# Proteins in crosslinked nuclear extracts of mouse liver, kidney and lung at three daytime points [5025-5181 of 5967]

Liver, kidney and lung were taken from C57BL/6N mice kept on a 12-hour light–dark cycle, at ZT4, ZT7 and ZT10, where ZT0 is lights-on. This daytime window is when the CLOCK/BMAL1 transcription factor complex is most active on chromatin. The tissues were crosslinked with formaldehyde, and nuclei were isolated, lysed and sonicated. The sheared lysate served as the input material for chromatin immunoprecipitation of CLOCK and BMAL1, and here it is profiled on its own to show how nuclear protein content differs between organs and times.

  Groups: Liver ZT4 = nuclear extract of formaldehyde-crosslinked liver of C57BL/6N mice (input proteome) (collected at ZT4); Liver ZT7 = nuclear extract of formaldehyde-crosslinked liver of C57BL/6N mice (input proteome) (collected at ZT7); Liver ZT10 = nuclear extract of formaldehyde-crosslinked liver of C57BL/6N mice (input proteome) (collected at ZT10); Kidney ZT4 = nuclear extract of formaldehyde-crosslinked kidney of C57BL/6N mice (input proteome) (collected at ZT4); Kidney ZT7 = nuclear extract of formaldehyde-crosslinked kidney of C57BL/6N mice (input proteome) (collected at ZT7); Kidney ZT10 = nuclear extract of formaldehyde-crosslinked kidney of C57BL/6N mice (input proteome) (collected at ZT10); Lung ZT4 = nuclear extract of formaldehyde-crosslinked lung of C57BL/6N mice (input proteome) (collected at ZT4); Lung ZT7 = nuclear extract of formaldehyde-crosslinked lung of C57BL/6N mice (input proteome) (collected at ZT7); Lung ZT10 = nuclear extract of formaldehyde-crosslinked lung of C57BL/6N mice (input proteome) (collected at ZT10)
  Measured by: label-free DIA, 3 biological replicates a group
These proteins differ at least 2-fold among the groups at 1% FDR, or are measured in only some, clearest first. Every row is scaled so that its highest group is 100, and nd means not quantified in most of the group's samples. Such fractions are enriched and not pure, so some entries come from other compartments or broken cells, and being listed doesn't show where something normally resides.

gene_name,accession,name,Liver ZT4,Liver ZT7,Liver ZT10,Kidney ZT4,Kidney ZT7,Kidney ZT10,Lung ZT4,Lung ZT7,Lung ZT10
Tial1,P70318,Nucleolysin TIAR,93,100,62,87,76,49,54,47,52
Itih2,Q61703,Inter-alpha-trypsin inhibitor heavy chain H2,81,78,100,56,43,46,64,94,55
Apbb1ip,Q8R5A3,Amyloid beta A4 precursor protein-binding family B member 1-interacting protein,nd,30,45,nd,nd,nd,100,92,85
Ldlrad3,A2AR95,Low-density lipoprotein receptor class A domain-containing protein 3,nd,nd,nd,79,44,35,99,100,52
Strbp,Q91WM1,Spermatid perinuclear RNA-binding protein,76,75,56,72,100,69,58,44,31
Lrrc8d,Q8BGR2,Volume-regulated anion channel subunit LRRC8D,30,38,35,62,59,100,43,43,49
Atp6v1b1,Q91YH6,"V-type proton ATPase subunit B, kidney isoform",nd,nd,nd,47,65,100,nd,nd,nd
Rbm28,Q8CGC6,RNA-binding protein 28,87,100,68,37,56,52,42,33,65
Alyref,O08583,THO complex subunit 4,71,100,27,99,76,35,33,37,39
Cct5,P80316,T-complex protein 1 subunit epsilon,62,65,100,31,44,56,56,55,52
Ufd1,P70362,Ubiquitin recognition factor in ER-associated degradation protein 1,82,84,100,56,54,49,58,55,58
Pom121,Q8K3Z9,Nuclear envelope pore membrane protein POM 121,97,91,53,78,100,47,51,47,70
Efhd2,Q9D8Y0,EF-hand domain-containing protein D2,34,28,45,58,51,32,94,100,45
Raly,Q64012,RNA-binding protein Raly,72,100,50,66,67,75,43,46,52
Mtmr12,Q80TA6,Myotubularin-related protein 12,37,38,nd,56,59,100,69,81,68
Tbc1d9b,Q5SVR0,TBC1 domain family member 9B,42,33,65,65,63,100,78,72,78
Herc4,Q6PAV2,Probable E3 ubiquitin-protein ligase HERC4,56,69,100,29,37,73,47,41,43
Kdm3b,Q6ZPY7,Lysine-specific demethylase 3B,65,52,47,47,72,52,100,84,84
Spp1,P10923,Osteopontin,nd,nd,nd,89,31,52,100,nd,nd
Sbf2,E9PXF8,Myotubularin-related protein 13,31,37,29,37,46,56,65,66,100
Gspt1,Q8R050,Eukaryotic peptide chain release factor GTP-binding subunit ERF3A,65,71,100,60,59,75,55,55,48
Tmem160,Q9D938,Transmembrane protein 160,56,42,71,67,36,100,53,78,60
Xpnpep3,B7ZMP1,Xaa-Pro aminopeptidase 3,80,72,100,44,44,72,28,43,32
Mcmbp,Q8R3C0,Mini-chromosome maintenance complex-binding protein,72,67,90,44,61,68,100,98,65
Scamp1,Q8K021,Secretory carrier-associated membrane protein 1,36,43,44,54,52,89,70,100,94
Naprt,Q8CC86,Nicotinate phosphoribosyltransferase,54,46,100,30,43,33,41,50,42
Tprkb,Q8QZZ7,EKC/KEOPS complex subunit Tprkb,100,85,90,96,85,75,68,83,39
Anapc2,Q8BZQ7,Anaphase-promoting complex subunit 2,46,57,55,71,59,75,87,91,100
Fchsd2,Q3USJ8,F-BAR and double SH3 domains protein 2,77,82,76,40,48,41,92,83,100
Bud31,Q6PGH1,Protein BUD31 homolog,69,95,50,100,72,57,52,39,52
Polr3e,Q9CZT4,DNA-directed RNA polymerase III subunit RPC5,52,49,27,50,53,100,57,34,65
Rnf11,Q9QYK7,RING finger protein 11,45,43,79,92,100,47,60,53,54
Stk38,Q91VJ4,Serine/threonine-protein kinase 38,36,56,75,41,46,88,95,100,92
Dhdds,Q99KU1,Dehydrodolichyl diphosphate synthase complex subunit Dhdds,nd,nd,nd,31,55,100,nd,nd,nd
Kiaa0513,Q8R0A7,Uncharacterized protein KIAA0513,nd,nd,nd,48,40,nd,100,94,65
Ppp2r5e,Q61151,Serine/threonine-protein phosphatase 2A 56 kDa regulatory subunit epsilon isoform,44,45,59,37,68,99,93,100,93
Ppp1r37,Q8BKR5,Protein phosphatase 1 regulatory subunit 37,31,47,43,33,35,100,60,93,91
Smap2,Q7TN29,Stromal membrane-associated protein 2,80,83,77,100,96,63,56,68,48
Nxf1,Q99JX7,Nuclear RNA export factor 1,85,100,57,42,55,62,37,35,55
Crybg3,A0A338P6N4,"Isoform of Q80W49, Beta-gamma crystallin domain containing 3",nd,56,nd,33,41,69,96,91,100
Mms19,Q9D071,MMS19 nucleotide excision repair protein homolog,47,64,70,39,36,100,38,42,41
Trappc1,Q5NCF2,Trafficking protein particle complex subunit 1,34,48,48,46,51,90,90,89,100
Ccdc88c,Q6VGS5,Protein Daple,88,100,58,44,59,55,47,28,51
Golph3,Q9CRA5,Golgi phosphoprotein 3,41,58,89,94,73,51,68,100,66
Cgref1,Q8R1U2,Cell growth regulator with EF hand domain protein 1,nd,nd,nd,100,41,60,nd,nd,nd
Ppp6c,Q9CQR6,Serine/threonine-protein phosphatase 6 catalytic subunit,37,55,82,33,40,100,79,81,58
Zc3h4,Q6ZPZ3,Zinc finger CCCH domain-containing protein 4,97,100,46,74,89,44,47,47,63
Tubgcp3,P58854,Gamma-tubulin complex component 3,63,62,53,32,48,63,73,55,100
Rwdd2b,Q99M03,RWD domain-containing protein 2B,nd,36,43,72,100,58,nd,nd,nd
Mtpn,P62774,Myotrophin,43,29,41,97,55,35,89,100,38
Pax8,Q00288,Paired box protein Pax-8,nd,nd,nd,100,68,40,nd,nd,nd
Bccip,Q9CWI3,BRCA2 and CDKN1A-interacting protein,100,69,97,83,70,72,54,60,44
Mical3,Q8CJ19,[F-actin]-monooxygenase MICAL3,63,69,37,47,28,46,79,79,100
Gnai1,B2RSH2,Guanine nucleotide-binding protein G(i) subunit alpha-1,nd,nd,nd,32,32,100,69,72,61
Skic2,Q6NZR5,Superkiller complex protein 2,65,100,92,36,57,73,50,53,72
Thoc1,Q8R3N6,THO complex subunit 1,98,100,92,36,61,74,45,38,67
Golgb1,E9PVZ8,"Golgi autoantigen, golgin subfamily b, macrogolgin 1",91,83,59,100,99,57,47,47,56
Ybx2,Q9Z2C8,Y-box-binding protein 2,100,nd,85,44,43,32,nd,nd,51
Prkd1,Q62101,Serine/threonine-protein kinase D1,nd,nd,nd,nd,nd,35,100,78,88
Rpusd4,Q9CWX4,"Pseudouridylate synthase RPUSD4, mitochondrial",nd,39,43,45,39,100,nd,nd,nd
Hcfc1,Q61191,Host cell factor 1,73,54,49,58,64,60,86,88,100
Ear1,P97426,Eosinophil cationic protein 1,30,nd,nd,nd,nd,nd,64,100,62
Psme4,Q5SSW2,Proteasome activator complex subunit 4,37,52,91,41,45,100,26,33,32
Ing5,Q9D8Y8,Inhibitor of growth protein 5,53,51,31,100,83,62,59,54,61
Xiap,Q60989,E3 ubiquitin-protein ligase XIAP,83,100,91,54,60,38,82,83,73
Hdgfl2,Q3UMU9,Hepatoma-derived growth factor-related protein 2,53,58,39,100,79,43,77,75,82
Hp1bp3,Q3TEA8,Heterochromatin protein 1-binding protein 3,42,63,35,41,76,50,44,43,100
Rfx1,P48377,MHC class II regulatory factor RFX1,62,47,31,63,56,87,76,71,100
Trmt1,Q3TX08,tRNA (guanine(26)-N(2))-dimethyltransferase,71,67,100,nd,nd,83,34,60,nd
Dpm1,O70152,Dolichol-phosphate mannosyltransferase subunit 1,42,100,62,30,29,53,36,42,39
Smc4,Q8CG47,Structural maintenance of chromosomes protein 4,nd,nd,nd,nd,nd,33,100,34,43
Kifbp,Q6ZPU9,KIF-binding protein,97,39,100,41,35,72,45,55,47
Dazap1,Q9JII5,DAZ-associated protein 1,87,100,39,79,60,35,36,40,37
Hmga2,P52927,High mobility group protein HMGI-C,37,76,27,66,69,49,94,100,92
Armc6,Q8BNU0,Armadillo repeat-containing protein 6,70,85,70,100,80,74,62,45,51
Pikfyve,Q9Z1T6,1-phosphatidylinositol 3-phosphate 5-kinase,39,54,76,47,49,62,78,43,100
Chd1,P40201,Chromodomain-helicase-DNA-binding protein 1,87,100,74,30,41,47,45,37,60
Ift52,Q62559,Intraflagellar transport protein 52 homolog,nd,nd,nd,100,64,35,76,70,37
Txnl1,Q8CDN6,Thioredoxin-like protein 1,74,51,100,84,82,43,85,100,60
Cyp1a1,P00184,Cytochrome P450 1A1,nd,nd,nd,nd,nd,nd,14,100,25
Clk3,O35492,Dual specificity protein kinase CLK3,94,100,69,59,54,83,43,45,63
Slc2a1,P17809,"Solute carrier family 2, facilitated glucose transporter member 1",nd,nd,nd,59,56,100,49,38,45
Bptf,A2A654,Bromodomain PHD finger transcription factor,53,55,41,68,75,67,66,63,100
Wls,Q6DID7,Protein wntless homolog,nd,nd,nd,38,40,100,72,92,78
Snx27,Q3UHD6,Sorting nexin-27,33,26,52,42,56,100,69,73,74
Traf3ip3,Q8C0G2,TRAF3-interacting JNK-activating modulator,nd,nd,nd,nd,30,100,nd,nd,91
Hsph1,Q61699,Heat shock protein 105 kDa,44,38,82,62,85,97,82,100,73
St13,Q99L47,Hsc70-interacting protein,38,45,64,100,90,55,81,74,49
Tmtc3,Q8BRH0,Protein O-mannosyl-transferase TMTC3,44,41,41,33,39,55,100,91,98
Qtrt2,B8ZXI1,Queuine tRNA-ribosyltransferase accessory subunit 2,nd,nd,60,37,52,91,98,90,100
Nom1,Q3UFM5,Nucleolar MIF4G domain-containing protein 1,77,100,43,31,37,28,nd,nd,nd
Cit,P49025,Citron Rho-interacting kinase,nd,nd,74,nd,39,100,nd,nd,nd
Usp43,Q8BUM9,Ubiquitin carboxyl-terminal hydrolase 43,nd,91,60,28,32,52,68,100,75
Cwc22,Q8C5N3,Pre-mRNA-splicing factor CWC22 homolog,66,100,63,29,39,50,44,35,42
Ufsp2,Q99K23,Ufm1-specific protease 2,69,76,100,27,39,48,32,30,50
Rfc1,P35601,Replication factor C subunit 1,100,75,34,42,60,60,54,46,57
Kctd12b,Q8C7J6,Potassium channel tetramerisation domain containing 12b,nd,nd,nd,43,28,58,61,100,62
Bspry,Q80YW5,B box and SPRY domain-containing protein,nd,nd,nd,61,67,100,47,43,51
Cnnm3,Q32NY4,Metal transporter CNNM3,36,41,40,43,37,85,80,88,100
Htatsf1,Q8BGC0,17S U2 SnRNP complex component HTATSF1,91,79,60,100,94,55,45,44,47
Upf1,Q9EPU0,Regulator of nonsense transcripts 1,82,100,100,38,57,67,52,56,65
Efhd1,Q9D4J1,EF-hand domain-containing protein D1,nd,nd,nd,100,28,39,nd,nd,nd
Map2k2,Q63932,Dual specificity mitogen-activated protein kinase kinase 2,57,68,100,71,92,81,57,60,44
Gatad2b,Q8VHR5,Transcriptional repressor p66-beta,97,90,51,92,99,44,73,68,100
Prr14,Q7TPN9,Proline-rich protein 14,71,59,33,50,54,45,61,42,100
Mtmr11,Q3V1L6,Myotubularin-related protein 11,nd,nd,nd,28,36,100,nd,nd,nd
Trim58,Q5NCC9,E3 ubiquitin-protein ligase TRIM58,nd,nd,nd,nd,43,nd,100,69,36
Ppid,Q9CR16,Peptidyl-prolyl cis-trans isomerase D,81,71,100,54,43,44,62,65,46
Znf512,Q69Z99,Zinc finger protein 512,44,42,38,50,63,64,69,51,100
Ufc1,Q9CR09,Ubiquitin-fold modifier-conjugating enzyme 1,71,81,100,87,86,46,74,66,51
Irf2bp2,E9Q1P8,Interferon regulatory factor 2-binding protein 2,84,82,38,78,82,54,83,85,100
Pts,Q9R1Z7,6-pyruvoyl tetrahydrobiopterin synthase,nd,nd,nd,100,77,37,nd,nd,nd
Ca15,Q99N23,Carbonic anhydrase 15,nd,nd,nd,100,65,45,nd,nd,nd
Ccdc127,Q3TC33,Coiled-coil domain-containing protein 127,67,33,43,100,55,66,46,64,nd
Sf1,Q64213,Splicing factor 1,96,100,45,84,75,34,48,45,43
Sowahb,Q8BZW2,Ankyrin repeat domain-containing protein SOWAHB,54,58,38,40,43,70,nd,99,100
Cep128,Q8BI22,Centrosomal protein of 128 kDa,nd,nd,nd,nd,100,55,39,52,74
Man1a2,P39098,"Mannosyl-oligosaccharide 1,2-alpha-mannosidase IB",71,58,93,33,41,100,50,40,41
Ncor2,Q9WU42,Nuclear receptor corepressor 2,81,100,42,40,53,37,48,45,64
Trappc13,Q3TIR1,Trafficking protein particle complex subunit 13,56,46,49,29,43,46,83,76,100
Fbln7,Q501P1,Fibulin-7,nd,nd,nd,100,64,31,nd,nd,nd
Arl8b,Q9CQW2,ADP-ribosylation factor-like protein 8B,31,50,55,62,57,92,85,100,89
Igkv6-23,A0A140T8N5,Immunoglobulin kappa variable 6-23,36,31,39,100,49,27,33,nd,41
Mbd3,Q9Z2D8,Methyl-CpG-binding domain protein 3,100,100,50,74,81,35,44,44,42
Nectin2,P32507,Nectin-2,37,50,54,90,61,44,74,100,90
Dao,P18894,D-amino-acid oxidase,nd,nd,nd,55,100,98,nd,nd,nd
Ufm1,P61961,Ubiquitin-fold modifier 1,100,86,89,92,87,33,58,68,40
Wdr74,Q8VCG3,WD repeat-containing protein 74,67,100,55,48,49,37,35,35,47
Lama1,P19137,Laminin subunit alpha-1,79,37,73,49,92,41,65,100,40
Serpinb8,O08800,Serpin B8,42,nd,66,98,100,91,83,83,61
Tat,Q8QZR1,Tyrosine aminotransferase,51,40,100,nd,nd,nd,nd,nd,nd
Eci3,Q78JN3,"Enoyl-CoA delta isomerase 3, peroxisomal",nd,nd,nd,67,100,74,nd,nd,nd
Fubp1,Q91WJ8,Far upstream element-binding protein 1,72,88,33,99,100,38,50,51,58
Mphosph8,Q3TYA6,M-phase phosphoprotein 8,51,100,68,37,49,55,32,28,53
Hypk,Q9CR41,Huntingtin-interacting protein K,59,57,44,100,87,30,53,42,45
Commd3,Q63829,COMM domain-containing protein 3,49,62,33,100,80,49,42,43,35
Atp2a2,O55143,Sarcoplasmic/endoplasmic reticulum calcium ATPase 2,37,45,67,29,34,69,100,62,77
Armc8,Q9DBR3,Armadillo repeat-containing protein 8,33,100,49,36,52,75,86,82,91
Spart,Q8R1X6,Spartin,80,66,92,44,55,41,95,100,82
Gga3,Q8BMI3,ADP-ribosylation factor-binding protein GGA3,nd,53,nd,38,70,47,83,100,67
Sugt1,Q9CX34,Protein SGT1 homolog,46,42,58,68,75,50,98,100,76
Dhx29,Q6PGC1,ATP-dependent RNA helicase DHX29,64,100,80,29,43,72,44,46,60
Tgoln1,Q62313,Trans-Golgi network integral membrane protein 1,53,50,43,100,70,49,55,47,35
Naca,P70670,"Nascent polypeptide-associated complex subunit alpha, muscle-specific form",80,100,50,92,60,44,33,37,30
Mtpap,Q9D0D3,"Poly(A) RNA polymerase, mitochondrial",81,59,100,35,46,81,47,41,37
Usp34,Q6ZQ93,Ubiquitin carboxyl-terminal hydrolase 34,47,75,80,50,49,100,49,38,76
Cyp2b9,P12790,Cytochrome P450 2B9,60,27,100,nd,nd,nd,68,83,82
Sdf2,Q9DCT5,Stromal cell-derived factor 2,45,28,31,100,52,34,52,47,40
Trdn,E9Q9K5,Triadin,nd,nd,nd,nd,nd,nd,100,nd,30
Smyd3,Q9CWR2,Histone-lysine N-methyltransferase SMYD3,100,96,56,75,85,90,45,32,51
Rdh14,Q9ERI6,Retinol dehydrogenase 14,60,86,57,65,57,100,41,79,48
Odr4,Q4PJX1,Protein odr-4 homolog,60,100,97,38,42,68,27,35,43
Pnpla8,Q8K1N1,Calcium-independent phospholipase A2-gamma,82,47,100,38,55,71,42,50,40
Stk11,Q9WTK7,Serine/threonine-protein kinase STK11,83,100,80,nd,45,53,69,75,77
Zng1,Q8VEH6,Zinc-regulated GTPase metalloprotein activator 1,34,40,70,100,76,80,45,61,nd
Jmy,Q9QXM1,Junction-mediating and -regulatory protein,34,36,50,34,50,63,100,66,58
Ddx46,Q569Z5,Probable ATP-dependent RNA helicase DDX46,100,98,81,64,79,67,57,43,63